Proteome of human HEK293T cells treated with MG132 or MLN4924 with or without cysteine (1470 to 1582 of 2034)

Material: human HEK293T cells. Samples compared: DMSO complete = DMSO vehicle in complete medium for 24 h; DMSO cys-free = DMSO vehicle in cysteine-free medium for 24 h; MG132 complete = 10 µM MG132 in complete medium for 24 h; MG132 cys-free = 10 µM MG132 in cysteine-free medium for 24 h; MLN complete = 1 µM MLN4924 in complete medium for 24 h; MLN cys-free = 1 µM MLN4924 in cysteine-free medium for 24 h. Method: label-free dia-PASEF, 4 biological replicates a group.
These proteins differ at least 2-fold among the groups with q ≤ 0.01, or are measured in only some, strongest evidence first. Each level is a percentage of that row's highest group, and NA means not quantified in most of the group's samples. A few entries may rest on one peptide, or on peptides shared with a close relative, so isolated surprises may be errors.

| gene name | accession | protein name | DMSO complete | DMSO cys-free | MG132 complete | MG132 cys-free | MLN complete | MLN cys-free |
| --- | --- | --- | --- | --- | --- | --- | --- | --- |
| SAV1 | Q9H4B6 | Protein salvador homolog 1 | 54 | 77 | 37 | 50 | 79 | 100 |
| DYNC2H1 | Q8NCM8 | Cytoplasmic dynein 2 heavy chain 1 | NA | NA | 85 | 100 | 29 | 37 |
| ATP5PO | P48047 | ATP synthase peripheral stalk subunit OSCP, mitochondrial | 43 | 43 | 64 | 100 | 41 | 66 |
| CPSF3 | Q9UKF6 | Cleavage and polyadenylation specificity factor subunit 3 | 48 | 59 | 78 | 100 | 68 | 75 |
| WIPI2 | Q9Y4P8 | WD repeat domain phosphoinositide-interacting protein 2 | 88 | 100 | 44 | 51 | 77 | 93 |
| ZNF524 | Q96C55 | Zinc finger protein 524 | 100 | 90 | 41 | 37 | 48 | 62 |
| HELQ | Q8TDG4 | Helicase POLQ-like | 93 | 86 | 100 | 48 | 40 | 65 |
| RPS13 | P62277 | Small ribosomal subunit protein uS15 | 53 | 35 | 65 | 100 | 56 | 68 |
| NECTIN2 | Q92692 | Nectin-2 | 35 | 53 | 100 | 99 | 51 | 65 |
| NUDT21 | O43809 | Cleavage and polyadenylation specificity factor subunit 5 | 54 | 34 | 72 | 100 | 62 | 82 |
| MARF1 | Q9Y4F3 | Meiosis regulator and mRNA stability factor 1 | 100 | 92 | 59 | 43 | 75 | 75 |
| ATP11C | Q8NB49 | Phospholipid-transporting ATPase IG | 41 | 60 | 88 | 100 | 40 | 58 |
| PSMD14 | O00487 | 26S proteasome non-ATPase regulatory subunit 14 | 57 | 35 | 75 | 100 | 49 | 69 |
| ARPC3 | O15145 | Actin-related protein 2/3 complex subunit 3 | 55 | 42 | 78 | 100 | 54 | 64 |
| SRP54 | P61011 | Signal recognition particle subunit SRP54 | 58 | 62 | 88 | 100 | 50 | 66 |
| PRPS1 | P60891 | Ribose-phosphate pyrophosphokinase 1 | 51 | 35 | 70 | 100 | 45 | 58 |
| VMA21 | Q3ZAQ7 | Vacuolar ATPase assembly integral membrane protein VMA21 | 46 | 31 | 57 | 90 | 67 | 100 |
| PLAA | Q9Y263 | Phospholipase A-2-activating protein | 62 | 59 | 87 | 100 | 41 | 51 |
| HSF1 | Q00613 | Heat shock factor protein 1 | 62 | 100 | 53 | 41 | 68 | 59 |
| CCT2 | P78371 | T-complex protein 1 subunit beta | 55 | 57 | 79 | 100 | 46 | 58 |
| TMEM205 | Q6UW68 | Transmembrane protein 205 | 31 | NA | 68 | 100 | 32 | 59 |
| YWHAG | P61981 | 14-3-3 protein gamma | 47 | 54 | 69 | 100 | 68 | 71 |
| GPX4 | P36969 | Phospholipid hydroperoxide glutathione peroxidase GPX4 | 45 | 38 | 97 | 100 | 44 | NA |
| WDR77 | Q9BQA1 | Methylosome protein WDR77 | 49 | 56 | 74 | 100 | 59 | 58 |
| GNB2 | P62879 | Guanine nucleotide-binding protein G(I)/G(S)/G(T) subunit beta-2 | 46 | 43 | 76 | 100 | 70 | 84 |
| CCDC138 | Q96M89 | Coiled-coil domain-containing protein 138 | 69 | 33 | 100 | 75 | 65 | 71 |
| ALDH18A1 | P54886 | Delta-1-pyrroline-5-carboxylate synthase | 62 | 58 | 82 | 100 | 49 | 64 |
| MINDY2 | Q8NBR6 | Ubiquitin carboxyl-terminal hydrolase MINDY-2 | 35 | 100 | 33 | 41 | 37 | 27 |
| TNFAIP1 | Q13829 | BTB/POZ domain-containing adapter for CUL3-mediated RhoA degradation protein 2 | NA | NA | 38 | NA | 100 | 53 |
| RPL11 | P62913 | Large ribosomal subunit protein uL5 | 54 | 42 | 72 | 100 | 64 | 69 |
| ARVCF | O00192 | Splicing regulator ARVCF | 75 | 100 | 45 | 40 | 71 | 82 |
| PIKFYVE | Q9Y2I7 | 1-phosphatidylinositol 3-phosphate 5-kinase | 83 | 88 | 63 | 49 | 88 | 100 |
| EIF4A3 | P38919 | Eukaryotic initiation factor 4A-III | 48 | 43 | 72 | 100 | 62 | 74 |
| PITHD1 | Q9GZP4 | PITH domain-containing protein 1 | 51 | 48 | 76 | 100 | 72 | 74 |
| MAIP1 | Q8WWC4 | m-AAA protease-interacting protein 1, mitochondrial | 67 | NA | 78 | 100 | 36 | 61 |
| KCTD10 | Q9H3F6 | BTB/POZ domain-containing adapter for CUL3-mediated RhoA degradation protein 3 | NA | NA | 98 | 100 | 48 | NA |
| MCM4 | P33991 | DNA replication licensing factor MCM4 | 48 | 60 | 82 | 100 | 69 | 78 |
| N4BP1 | O75113 | NEDD4-binding protein 1 | 84 | 100 | 49 | 50 | 72 | 74 |
| PRMT1 | Q99873 | Protein arginine N-methyltransferase 1 | 47 | 32 | 63 | 100 | 56 | 71 |
| IDH3A | P50213 | Isocitrate dehydrogenase [NAD] subunit alpha, mitochondrial | 66 | 69 | 77 | 100 | 48 | 56 |
| MPDU1 | O75352 | Mannose-P-dolichol utilization defect 1 protein | 50 | 29 | 66 | 100 | 33 | 63 |
| BUB1B | O60566 | Mitotic checkpoint serine/threonine-protein kinase BUB1 beta | 47 | 48 | 83 | 68 | 100 | 73 |
| CALCB | P10092 | Calcitonin gene-related peptide 2 | 38 | 59 | 43 | NA | 59 | 100 |
| SUCLA2 | Q9P2R7 | Succinate--CoA ligase [ADP-forming] subunit beta, mitochondrial | 56 | 43 | 66 | 100 | 46 | 49 |
| EPCAM | P16422 | Epithelial cell adhesion molecule | 40 | 47 | 100 | 97 | 43 | NA |
| PPIP5K2 | O43314 | Inositol hexakisphosphate and diphosphoinositol-pentakisphosphate kinase 2 | 80 | 75 | 47 | 53 | 86 | 100 |
| SLC7A11 | Q9UPY5 | Cystine/glutamate transporter | NA | NA | 29 | 37 | NA | 100 |
| ZNF746 | Q6NUN9 | Zinc finger protein 746 | 53 | 45 | 93 | 100 | 81 | 82 |
| CLASRP | Q8N2M8 | CLK4-associating serine/arginine rich protein | 100 | 77 | 64 | 50 | 74 | 80 |
| CEP68 | Q76N32 | Centrosomal protein of 68 kDa | 52 | 60 | 77 | 50 | 68 | 100 |
| GSPT1 | P15170 | Eukaryotic peptide chain release factor GTP-binding subunit ERF3A | 57 | 72 | 87 | 100 | 44 | 58 |
| FAHD2A | Q96GK7 | Oxaloacetate tautomerase FAHD2A, mitochondrial | 71 | 70 | 73 | 100 | 43 | 51 |
| MTX2 | O75431 | Metaxin-2 | 46 | 37 | 79 | 100 | 40 | 66 |
| NCR3LG1 | Q68D85 | Natural cytotoxicity triggering receptor 3 ligand 1 | 72 | 88 | 100 | 96 | 42 | 49 |
| ZNF397 | Q8NF99 | Zinc finger protein 397 | 60 | 85 | 45 | 88 | 81 | 100 |
| CLK1 | P49759 | Dual specificity protein kinase CLK1 | NA | NA | 53 | 100 | 42 | 31 |
| MAF | O75444 | Transcription factor Maf | 65 | 61 | 58 | 100 | 48 | 38 |
| DMTN | Q08495 | Dematin | 100 | 80 | 86 | 73 | 46 | 48 |
| STT3B | Q8TCJ2 | Dolichyl-diphosphooligosaccharide--protein glycosyltransferase subunit STT3B | 40 | 34 | 100 | 98 | 29 | 71 |
| MAGOHB | Q96A72 | Protein mago nashi homolog 2 | 40 | 45 | 68 | 100 | 61 | 64 |
| EIF4A1 | P60842 | Eukaryotic initiation factor 4A-I | 55 | 38 | 79 | 100 | 53 | 65 |
| TNIK | Q9UKE5 | TRAF2 and NCK-interacting protein kinase | 64 | 100 | 44 | 40 | 46 | 39 |
| POR | P16435 | NADPH--cytochrome P450 reductase | 42 | 54 | 85 | 100 | 43 | 48 |
| CEBPA | P49715 | CCAAT/enhancer-binding protein alpha | 47 | 55 | 75 | 100 | 45 | 54 |
| MECR | Q9BV79 | Enoyl-[acyl-carrier-protein] reductase, mitochondrial | NA | NA | NA | 100 | NA | 32 |
| TAF1D | Q9H5J8 | TATA box-binding protein-associated factor RNA polymerase I subunit D | 30 | NA | 65 | 100 | 39 | NA |
| SCML1 | Q9UN30 | Sex comb on midleg-like protein 1 | 28 | NA | 94 | 74 | 49 | 100 |
| MORN2 | Q502X0 | MORN repeat-containing protein 2 | 47 | 44 | 97 | 100 | 61 | 62 |
| HDAC5 | Q9UQL6 | Histone deacetylase 5 | 100 | 94 | 72 | 44 | 63 | 54 |
| NUP160 | Q12769 | Nuclear pore complex protein Nup160 | 56 | 39 | 79 | 100 | 67 | 68 |
| QSOX2 | Q6ZRP7 | Sulfhydryl oxidase 2 | 31 | 92 | 100 | 91 | 36 | 59 |
| NAPA | P54920 | Alpha-soluble NSF attachment protein | 51 | 49 | 76 | 100 | 46 | 63 |
| PCK2 | Q16822 | Phosphoenolpyruvate carboxykinase [GTP], mitochondrial | 65 | 100 | 61 | 77 | 42 | 58 |
| PRKAG1 | P54619 | 5'-AMP-activated protein kinase subunit gamma-1 | 59 | 40 | 73 | 100 | 51 | 77 |
| ZNF358 | Q9NW07 | Zinc finger protein 358 | 100 | 75 | 48 | 55 | 57 | 66 |
| PTPN13 | Q12923 | Tyrosine-protein phosphatase non-receptor type 13 | 75 | 100 | 56 | 43 | 60 | 76 |
| MAP1B | P46821 | Microtubule-associated protein 1B | 72 | 100 | 60 | 47 | 55 | 77 |
| MRPL55 | Q7Z7F7 | Large ribosomal subunit protein mL55 | 100 | 75 | 46 | 45 | 83 | 65 |
| GMPS | P49915 | GMP synthase [glutamine-hydrolyzing] | 53 | 43 | 72 | 100 | 46 | 53 |
| FBF1 | Q8TES7 | Fas-binding factor 1 | 100 | 63 | NA | 29 | NA | 42 |
| CCDC134 | Q9H6E4 | Coiled-coil domain-containing protein 134 | 63 | 36 | 100 | 87 | 61 | 71 |
| FHL3 | Q13643 | Four and a half LIM domains protein 3 | 100 | 64 | 66 | 47 | 61 | 54 |
| PSMD13 | Q9UNM6 | 26S proteasome non-ATPase regulatory subunit 13 | 49 | 37 | 67 | 100 | 44 | 64 |
| FUOM | A2VDF0 | Fucose mutarotase | 100 | 72 | 44 | 33 | 38 | 41 |
| STXBP5 | Q5T5C0 | Syntaxin-binding protein 5 | 74 | 64 | 38 | NA | 97 | 100 |
| RALGAPA1 | Q6GYQ0 | Ral GTPase-activating protein subunit alpha-1 | 42 | 100 | 34 | 41 | 58 | 69 |
| GGA2 | Q9UJY4 | ADP-ribosylation factor-binding protein GGA2 | 64 | 43 | 92 | 80 | 97 | 100 |
| FBLIM1 | Q8WUP2 | Filamin-binding LIM protein 1 | 72 | 50 | 84 | 52 | 100 | 76 |
| RNF40 | O75150 | E3 ubiquitin-protein ligase BRE1B | 43 | 66 | 100 | 92 | 77 | 61 |
| VAMP2 | P63027 | Vesicle-associated membrane protein 2 | 52 | 93 | 51 | 46 | 73 | 100 |
| ARG2 | P78540 | Arginase-2, mitochondrial | 95 | 100 | 44 | 69 | 57 | 92 |
| RALBP1 | Q15311 | RalA-binding protein 1 | 56 | 100 | 63 | 74 | 34 | 53 |
| OGA | O60502 | Protein O-GlcNAcase | 50 | 54 | 97 | 100 | 46 | 65 |
| E2F6 | O75461 | Transcription factor E2F6 | 41 | NA | 72 | 63 | 100 | 59 |
| RUVBL2 | Q9Y230 | RuvB-like 2 | 54 | 40 | 69 | 100 | 47 | 60 |
| PLCL2 | Q9UPR0 | Inactive phospholipase C-like protein 2 | 100 | 89 | 49 | 40 | 96 | 81 |
| TGFBR3 | Q03167 | Transforming growth factor beta receptor type 3 | 64 | 100 | 41 | 49 | 68 | 45 |
| CRABP2 | P29373 | Cellular retinoic acid-binding protein 2 | 80 | 41 | 100 | 92 | 59 | 45 |
| GSR | P00390 | Glutathione reductase, mitochondrial | 49 | 40 | 48 | 79 | 74 | 100 |
| PREB | Q9HCU5 | Guanine nucleotide-exchange factor SEC12 | 52 | 43 | 74 | 100 | 67 | 87 |
| PHYKPL | Q8IUZ5 | 5-phosphohydroxy-L-lysine phospho-lyase | NA | 38 | NA | NA | 100 | 68 |
| EDARADD | Q8WWZ3 | Ectodysplasin-A receptor-associated adapter protein | 100 | 81 | 61 | 47 | 79 | 78 |
| DCXR | Q7Z4W1 | L-xylulose reductase | 50 | 46 | 58 | 100 | 32 | 54 |
| ZNF740 | Q8NDX6 | Zinc finger protein 740 | 64 | 71 | 55 | 48 | 100 | 72 |
| NDUFA7 | O95182 | NADH dehydrogenase [ubiquinone] 1 alpha subcomplex subunit 7 | 100 | 60 | 40 | 45 | 84 | 78 |
| RRAGC | Q9HB90 | Ras-related GTP-binding protein C | 55 | 38 | 82 | 100 | 48 | 67 |
| NAE1 | Q13564 | NEDD8-activating enzyme E1 regulatory subunit | 51 | 38 | 68 | 100 | 51 | 70 |
| MIER1 | Q8N108 | Mesoderm induction early response protein 1 | 100 | 73 | 54 | 45 | 85 | 80 |
| ASNS | P08243 | Asparagine synthetase [glutamine-hydrolyzing] | 48 | 43 | 64 | 100 | 38 | 64 |
| FANCA | O15360 | Fanconi anemia group A protein | 100 | 52 | 34 | NA | 83 | 58 |
| OSTM1 | Q86WC4 | Osteopetrosis-associated transmembrane protein 1 | 87 | 100 | 66 | 49 | 69 | 75 |
| HDAC4 | P56524 | Histone deacetylase 4 | 83 | 100 | 59 | 49 | 67 | 77 |
| TRIM37 | O94972 | E3 ubiquitin-protein ligase TRIM37 | 65 | 60 | 100 | 44 | 68 | 52 |